# Proteome of human iPSCs and NGN2-induced cortical neurons at days 7 and 14 of differentiation (1 to 408 of 3679)

Human induced pluripotent stem cells carrying a doxycycline-inducible neurogenin-2 (NGN2) transgene were sampled undifferentiated and at 7 and 14 days after induction. NGN2 is a proneural transcription factor whose forced expression drives iPSCs rapidly toward excitatory cortical-like neurons. Differentiation also involves a switch from stem cell medium on vitronectin to neuronal medium with BDNF and NT-3 on poly-ornithine and laminin, so differences between stages reflect the whole protocol.

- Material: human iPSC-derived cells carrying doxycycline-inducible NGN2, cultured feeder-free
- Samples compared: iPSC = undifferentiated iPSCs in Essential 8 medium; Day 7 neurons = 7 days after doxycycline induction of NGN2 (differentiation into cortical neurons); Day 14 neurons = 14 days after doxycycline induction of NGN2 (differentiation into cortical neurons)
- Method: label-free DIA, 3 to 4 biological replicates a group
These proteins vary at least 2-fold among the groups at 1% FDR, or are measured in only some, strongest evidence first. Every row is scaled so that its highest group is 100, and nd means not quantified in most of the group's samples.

| Gene | iPSC | Day 7 neurons | Day 14 neurons |
| --- | --- | --- | --- |
| NEFM | <1 | 81 | 100 |
| INA | <1 | 70 | 100 |
| NEFL | <1 | 77 | 100 |
| DCX | <1 | 98 | 100 |
| NAPB | <1 | 79 | 100 |
| CNTN1 | <1 | 43 | 100 |
| SNCG | <1 | 98 | 100 |
| GPM6A | <1 | 76 | 100 |
| NOVA2 | 1 | 100 | 90 |
| RUFY3 | 1 | 100 | 91 |
| L1TD1 | 100 | 1 | 1 |
| CPE | 1 | 86 | 100 |
| EBF3 | 1 | 100 | 60 |
| GAP43 | <1 | 71 | 100 |
| FBLL1 | 1 | 75 | 100 |
| DLL3 | <1 | 100 | 61 |
| VAT1L | 1 | 37 | 100 |
| CADPS | 1 | 100 | 87 |
| RAB3A | 1 | 54 | 100 |
| SNCA | <1 | 42 | 100 |
| DNMT3B | 100 | 2 | 3 |
| AP3B2 | 1 | 94 | 100 |
| DPYSL4 | 1 | 86 | 100 |
| GDAP1L1 | 2 | 86 | 100 |
| TMOD2 | 1 | 66 | 100 |
| EPCAM | 100 | 2 | 2 |
| NCAM1 | 3 | 89 | 100 |
| EDIL3 | 2 | 68 | 100 |
| ATCAY | 2 | 78 | 100 |
| TUBB3 | 2 | 100 | 100 |
| CPLX2 | 1 | 100 | 50 |
| DCLK1 | 2 | 69 | 100 |
| PALM | 2 | 94 | 100 |
| CEND1 | 2 | 100 | 90 |
| PODXL | 100 | 3 | 5 |
| GPC2 | 3 | 55 | 100 |
| ATP9A | 3 | 60 | 100 |
| CTNND2 | 2 | 88 | 100 |
| KIF5C | 3 | 100 | 88 |
| ATAT1 | 3 | 64 | 100 |
| L1CAM | 3 | 70 | 100 |
| GNG2 | 2 | 47 | 100 |
| IFITM3 | 100 | 2 | 5 |
| PLCB1 | 2 | 48 | 100 |
| SLC1A4 | 2 | 71 | 100 |
| ROBO2 | 3 | 100 | 68 |
| PCBP4 | 2 | 100 | 85 |
| DPYSL5 | 3 | 59 | 100 |
| HELLS | 100 | 3 | 7 |
| CALD1 | 100 | 7 | 3 |
| LSAMP | 3 | 47 | 100 |
| ATL1 | 4 | 79 | 100 |
| SRR | 2 | 95 | 100 |
| ATP8A1 | 3 | 55 | 100 |
| VAMP2 | 2 | 79 | 100 |
| GNAO1 | 4 | 56 | 100 |
| ATP6V1G2 | 2 | 100 | 95 |
| SEPTIN5 | 3 | 51 | 100 |
| STX1B | 2 | 57 | 100 |
| VGF | 4 | 84 | 100 |
| IGFBPL1 | 3 | 100 | 80 |
| PDLIM1 | 100 | 4 | 2 |
| MAP2 | 4 | 100 | 72 |
| TRIP6 | 100 | 3 | 4 |
| DPPA4 | 100 | 4 | 4 |
| FLNA | 100 | 4 | 10 |
| SYT2 | 4 | 70 | 100 |
| PYCARD | 100 | 6 | 3 |
| AFAP1 | 5 | 100 | 66 |
| CLDN6 | 100 | 4 | 7 |
| EPB41L1 | 3 | 22 | 100 |
| ELAVL4 | 4 | 100 | 82 |
| NTM | 2 | 16 | 100 |
| NFASC | 4 | 100 | 89 |
| PLPPR3 | 3 | 44 | 100 |
| SNCB | 3 | 61 | 100 |
| TOP2A | 100 | 5 | 11 |
| PLXNA3 | 4 | 75 | 100 |
| AKR1C1 | 3 | 72 | 100 |
| WDR47 | 4 | 100 | 95 |
| DSG2 | 100 | 6 | 5 |
| HECTD4 | 4 | 100 | 87 |
| HSPA12A | 1 | 51 | 100 |
| QKI | 100 | 3 | 50 |
| YBX3 | 100 | 10 | 4 |
| ITGB5 | 100 | 4 | 8 |
| MAP1A | 5 | 100 | 83 |
| MACROD1 | 6 | 67 | 100 |
| GPSM1 | 4 | 82 | 100 |
| DLG4 | 3 | 100 | 93 |
| CACNB2 | 3 | 82 | 100 |
| CDK1 | 100 | 5 | 18 |
| SFRP2 | 100 | 2 | 39 |
| MAPRE3 | 6 | 84 | 100 |
| CYGB | 4 | 100 | 73 |
| NRBP2 | 5 | 82 | 100 |
| SEPTIN3 | 5 | 58 | 100 |
| SCARB2 | 6 | 100 | 91 |
| SYT1 | 6 | 69 | 100 |
| NOVA1 | 7 | 100 | 84 |
| DMXL2 | 5 | 82 | 100 |
| CADPS2 | 4 | 100 | 61 |
| MYO5A | 6 | 72 | 100 |
| STXBP1 | 6 | 77 | 100 |
| CHGA | 2 | 84 | 100 |
| PAWR | 100 | 3 | 6 |
| SCG3 | 3 | 100 | 83 |
| SLC7A8 | 100 | 4 | 6 |
| CD47 | 7 | 90 | 100 |
| SIPA1L2 | 5 | 100 | 82 |
| SNX30 | 6 | 90 | 100 |
| UHRF1 | 100 | 3 | 12 |
| CPEB2 | 6 | 100 | 88 |
| ALPL | 100 | 5 | 16 |
| TMEFF1 | 4 | 96 | 100 |
| RACGAP1 | 100 | 4 | 29 |
| SYNGR3 | 6 | 55 | 100 |
| EPHA1 | 100 | 5 | 4 |
| LPGAT1 | 5 | 100 | 94 |
| GSTM3 | 4 | 35 | 100 |
| CRIP2 | 4 | 54 | 100 |
| EEF1A2 | 7 | 40 | 100 |
| PAM | 7 | 91 | 100 |
| NUF2 | 100 | 4 | 23 |
| PCNA | 100 | 6 | 24 |
| GDI1 | 5 | 98 | 100 |
| MAP1B | 6 | 100 | 64 |
| RBPMS | 100 | 9 | 8 |
| SYN1 | 4 | 50 | 100 |
| DNM1 | 3 | 81 | 100 |
| VRTN | 100 | nd | 3 |
| TUBB4A | 4 | 53 | 100 |
| ENO2 | 6 | 74 | 100 |
| EPM2AIP1 | 6 | 86 | 100 |
| FANCI | 100 | 6 | 21 |
| TRIM46 | 4 | 51 | 100 |
| PPP1R14A | 5 | 100 | 28 |
| FLNC | 8 | 100 | 60 |
| NIPSNAP3A | 7 | 97 | 100 |
| GDPD1 | 6 | 88 | 100 |
| CORO2B | 8 | 100 | 98 |
| LSR | 100 | 4 | 6 |
| MAPRE2 | 8 | 83 | 100 |
| TOM1L2 | 4 | 91 | 100 |
| KALRN | 6 | 100 | 97 |
| MCM2 | 100 | 8 | 22 |
| UTF1 | 100 | 3 | 6 |
| RAB3C | 7 | 66 | 100 |
| TMEM35A | 6 | 46 | 100 |
| RET | 7 | 82 | 100 |
| JAM2 | 6 | 34 | 100 |
| GPRIN1 | 7 | 60 | 100 |
| TRIM25 | 100 | 5 | 9 |
| MAPK8IP3 | 7 | 85 | 100 |
| SERPINI1 | 6 | 100 | 38 |
| WDHD1 | 100 | 6 | 11 |
| TRIM3 | 6 | 88 | 100 |
| ANK2 | 7 | 100 | 91 |
| SLC29A1 | 100 | 8 | 9 |
| RTN4 | 7 | 100 | 87 |
| MCM5 | 100 | 8 | 23 |
| GINS3 | 100 | 5 | 22 |
| OCLN | 100 | nd | 2 |
| ELAVL2 | 7 | 100 | 71 |
| TAGLN | 100 | 4 | 4 |
| CORO1A | 4 | 34 | 100 |
| ACSL1 | 7 | 100 | 94 |
| LRFN1 | 5 | 87 | 100 |
| RBPMS2 | 100 | 8 | 7 |
| RIF1 | 100 | 8 | 14 |
| PRAF2 | 9 | 76 | 100 |
| FABP7 | 8 | 10 | 100 |
| RHOB | 6 | 79 | 100 |
| ERBB2 | 100 | 6 | 7 |
| KLC1 | 10 | 100 | 84 |
| KIFAP3 | 9 | 80 | 100 |
| CD2AP | 100 | 14 | 7 |
| AK1 | 9 | 86 | 100 |
| PDLIM7 | 100 | 6 | 12 |
| MCM6 | 100 | 8 | 21 |
| EPB41L3 | 9 | 100 | 79 |
| FBLN1 | 100 | 7 | 15 |
| PBLD | 6 | 100 | 72 |
| SLC8A1 | 4 | 29 | 100 |
| TJP2 | 100 | 10 | 8 |
| TIMM8B | 100 | 14 | 7 |
| MCM3 | 100 | 9 | 22 |
| ITGA6 | 100 | 8 | 16 |
| RAB11FIP1 | 100 | 5 | 8 |
| CADM4 | 7 | 75 | 100 |
| LMBRD2 | 5 | 89 | 100 |
| ISLR2 | 7 | 88 | 100 |
| NEGR1 | 7 | 41 | 100 |
| HAGH | 10 | 100 | 91 |
| MPP2 | 11 | 100 | 85 |
| SPART | 100 | 6 | 7 |
| SPTBN2 | 11 | 100 | 77 |
| REEP2 | 7 | 90 | 100 |
| SORL1 | 100 | 5 | 11 |
| DLGAP5 | 100 | nd | 6 |
| PACSIN3 | 100 | 4 | 3 |
| KIF21B | 8 | 72 | 100 |
| CNTFR | 9 | 91 | 100 |
| LIG1 | 100 | 10 | 19 |
| GLIPR2 | 7 | 100 | 64 |
| LRCH2 | 11 | 100 | 72 |
| UBE2C | 100 | nd | 7 |
| SALL4 | 100 | 7 | 10 |
| PRSS12 | 5 | 67 | 100 |
| BASP1 | 3 | 100 | 49 |
| KPNA2 | 100 | 11 | 14 |
| MCM4 | 100 | 10 | 23 |
| CDCA2 | 100 | nd | 5 |
| PRIM1 | 100 | 9 | 21 |
| ADARB1 | 5 | 100 | 59 |
| CORO7 | 9 | 100 | 75 |
| ROGDI | 10 | 81 | 100 |
| CRELD1 | 10 | 100 | 85 |
| CRMP1 | 9 | 87 | 100 |
| RRM2 | 100 | nd | 5 |
| ALCAM | 8 | 57 | 100 |
| CNN2 | 100 | 9 | 9 |
| DUT | 100 | 11 | 21 |
| SPOCK3 | nd | 7 | 100 |
| C19orf12 | 7 | 77 | 100 |
| CDCA7L | 100 | nd | 6 |
| PPP3CC | 7 | 55 | 100 |
| TK1 | 100 | nd | 5 |
| L1RE1 | 100 | 16 | 11 |
| TRIO | 11 | 88 | 100 |
| PPP1R1A | 6 | 99 | 100 |
| GSDME | 8 | 39 | 100 |
| ALDH1A1 | 6 | 23 | 100 |
| RRBP1 | 100 | 27 | 12 |
| REEP6 | 11 | 100 | 73 |
| CELSR3 | 8 | 94 | 100 |
| RAB39B | 8 | 78 | 100 |
| KATNAL1 | 10 | 100 | 96 |
| ATP6V0A1 | 12 | 61 | 100 |
| PAPSS2 | 100 | 11 | 10 |
| CRAT | 9 | 100 | 98 |
| PSD3 | 9 | 94 | 100 |
| MICAL1 | 12 | 100 | 65 |
| JARID2 | 100 | 6 | 7 |
| IGSF3 | 12 | 86 | 100 |
| MCM7 | 100 | 11 | 27 |
| PTP4A1 | 8 | 70 | 100 |
| DIRAS1 | 10 | 62 | 100 |
| LNPK | 11 | 88 | 100 |
| STK32C | 6 | 85 | 100 |
| TAGLN3 | 7 | 100 | 74 |
| NIPSNAP3B | 4 | 94 | 100 |
| TAPT1 | 10 | 90 | 100 |
| KPNA5 | 8 | 90 | 100 |
| CPT1C | 10 | 78 | 100 |
| NCAPH | 100 | 9 | 24 |
| SYN2 | 9 | 61 | 100 |
| STX12 | 10 | 100 | 87 |
| CYB5R1 | 13 | 84 | 100 |
| SFRP1 | 100 | 6 | 25 |
| GATM | 10 | 100 | 65 |
| BRSK2 | 7 | 100 | 100 |
| CAMKV | 12 | 100 | 84 |
| SALL2 | 100 | 11 | 26 |
| ACSF2 | 10 | 100 | 85 |
| RCC2 | 100 | 17 | 14 |
| CACNA2D1 | 13 | 96 | 100 |
| MROH1 | 11 | 80 | 100 |
| CCNB1 | 100 | nd | 6 |
| H1-0 | 11 | 100 | 96 |
| PTPRZ1 | 100 | 6 | 21 |
| MADD | 11 | 85 | 100 |
| KIF4A | 100 | 5 | 29 |
| NOP53 | 100 | 18 | 9 |
| GJA1 | 100 | 7 | 6 |
| CNTNAP1 | 11 | 66 | 100 |
| PIPOX | 100 | 10 | 14 |
| CRACD | 10 | 100 | 94 |
| TBC1D24 | 12 | 82 | 100 |
| SP1 | 100 | 9 | 18 |
| PCDH11X | 11 | 100 | 55 |
| MARCKS | 9 | 100 | 80 |
| KIF14 | 100 | 6 | 15 |
| MKI67 | 100 | nd | 7 |
| IGFBP2 | 100 | 10 | 14 |
| SPOCK1 | nd | 9 | 100 |
| PDE1B | 7 | 89 | 100 |
| NBEA | 13 | 100 | 85 |
| ZFAND6 | 100 | 15 | 8 |
| UBE2S | 100 | 12 | 10 |
| CENPH | 100 | 6 | 12 |
| KCNAB2 | 9 | 100 | 99 |
| SCUBE3 | 7 | 39 | 100 |
| CBX8 | 10 | 100 | 89 |
| ENDOD1 | 11 | 50 | 100 |
| PPP1R9B | 12 | 84 | 100 |
| USP28 | 100 | 11 | 16 |
| CBARP | 5 | 88 | 100 |
| PRNP | 5 | 32 | 100 |
| GDAP1 | 14 | 79 | 100 |
| CPEB4 | 9 | 100 | 98 |
| WDR37 | 12 | 80 | 100 |
| RNF138 | 100 | 10 | 12 |
| MAD2L2 | 100 | 11 | 14 |
| EFR3B | 12 | 100 | 95 |
| PIP5K1C | 11 | 84 | 100 |
| FGF2 | 100 | 11 | 10 |
| SNAP23 | 100 | 5 | 10 |
| PPM1E | 7 | 78 | 100 |
| GNAI1 | 15 | 70 | 100 |
| KCTD12 | 12 | 85 | 100 |
| F11R | 100 | 4 | 4 |
| ASS1 | 14 | 100 | 52 |
| NASP | 100 | 12 | 19 |
| NNT | 15 | 82 | 100 |
| ANK1 | 10 | 100 | 93 |
| ZNF483 | 100 | nd | 6 |
| SNX4 | 14 | 81 | 100 |
| KBTBD11 | 10 | 61 | 100 |
| MAP1LC3B2/MAP1LC3B | 10 | 100 | 71 |
| TENM4 | 9 | 65 | 100 |
| STXBP2 | 100 | 17 | 13 |
| MBLAC2 | 14 | 61 | 100 |
| KIF11 | 100 | nd | 12 |
| KLC2 | 13 | 100 | 82 |
| FIGNL2 | 9 | 98 | 100 |
| WIPI1 | 9 | 100 | 47 |
| GRIP1 | 11 | 69 | 100 |
| SLC39A14 | 100 | 11 | 14 |
| ANKRD13A | 13 | 100 | 75 |
| GSTA4 | 8 | 100 | 100 |
| HP1BP3 | 14 | 83 | 100 |
| BTF3 | 100 | 21 | 12 |
| RREB1 | 100 | 8 | 12 |
| AURKB | 100 | nd | 10 |
| LPP | 100 | 18 | 12 |
| CBX2 | 100 | 11 | 16 |
| DDAH1 | 11 | 28 | 100 |
| AGAP3 | 15 | 100 | 98 |
| RRP36 | 100 | 14 | 8 |
| AURKA | 100 | nd | 6 |
| MMP14 | 100 | 13 | 11 |
| ATP1B1 | 13 | 73 | 100 |
| PRIM2 | 100 | 8 | 22 |
| FRMD4A | 9 | 70 | 100 |
| DSP | 100 | 8 | 9 |
| PITPNM1 | 6 | 62 | 100 |
| NOB1 | 100 | 12 | 17 |
| NSF | 15 | 73 | 100 |
| CTIF | 14 | 100 | 83 |
| DNAJB2 | 8 | 88 | 100 |
| EPDR1 | 11 | 100 | 89 |
| SV2A | 14 | 54 | 100 |
| NCAPD2 | 100 | 14 | 26 |
| AMPH | 13 | 60 | 100 |
| TMEM9B | 13 | 83 | 100 |
| SEMA6A | 100 | 11 | 11 |
| DDX21 | 100 | 14 | 14 |
| SCRN1 | 14 | 90 | 100 |
| ABAT | 10 | 49 | 100 |
| PLK1 | 100 | nd | 8 |
| TLN1 | 100 | 18 | 16 |
| TWSG1 | 100 | 8 | 15 |
| CD99L2 | 8 | 66 | 100 |
| GNS | 15 | 100 | 54 |
| TRIM2 | 12 | 86 | 100 |
| PPM1L | 14 | 100 | 87 |
| KNOP1 | 100 | 12 | 10 |
| ZNF593 | 100 | 17 | 13 |
| HSPA4L | 14 | 71 | 100 |
| DDAH2 | 12 | 100 | 75 |
| POLD1 | 100 | 16 | 32 |
| PCYOX1L | 14 | 99 | 100 |
| AIF1L | 100 | 14 | 18 |
| GSK3B | 15 | 97 | 100 |
| GFPT2 | 100 | 8 | 10 |
| POLA1 | 100 | 11 | 28 |
| NPM3 | 100 | 24 | 15 |
| RUFY2 | 8 | 99 | 100 |
| CLCN6 | 15 | 71 | 100 |
| NECAP2 | 100 | 13 | 16 |
| TCAF1 | 14 | 100 | 88 |
| ABHD6 | 7 | 77 | 100 |
| PTPRK | 100 | 8 | 14 |
| HCN4 | 13 | 96 | 100 |
| INCENP | 100 | nd | 8 |
| KIF5A | 16 | 89 | 100 |
| PXDN | 100 | 13 | 26 |
| SMPDL3B | 100 | 12 | 11 |
| FGFBP3 | 14 | 10 | 100 |
| SCRN3 | 10 | 100 | 70 |
| ATP2B4 | 16 | 85 | 100 |
| CENPF | 100 | nd | 12 |
| DNAAF5 | 100 | 15 | 26 |
| ARHGAP23 | 9 | 100 | 89 |
| TCP11L1 | 14 | 99 | 100 |
| FSD1 | 14 | 80 | 100 |
| TPX2 | 100 | nd | 10 |
| SLC6A15 | 7 | 100 | 91 |
| GALNT7 | 100 | 15 | 13 |
| MARK1 | 16 | 78 | 100 |
| SKA1 | 100 | nd | 12 |
| CBLB | 11 | 100 | 47 |
| SPINT2 | 100 | 10 | 24 |
| SESTD1 | 17 | 91 | 100 |
| TMT1A | 100 | 10 | 15 |
| TRIM36 | 11 | 99 | 100 |
| CALB2 | 11 | 30 | 100 |

Neurofilament proteins (NEFM, NEFL, alpha-internexin) and doublecortin are barely detectable in iPSCs and reach their highest levels in the induced neurons. Pluripotency-associated proteins such as L1TD1, DNMT3B and EPCAM follow the opposite course and almost disappear after induction. The respiratory chain subunit NDUFA7 roughly doubles in neurons, in line with the increase in mitochondrial content that accompanies this differentiation. The replicates are independent differentiations of a single iPSC line, so they reflect variation between differentiations, not between individuals.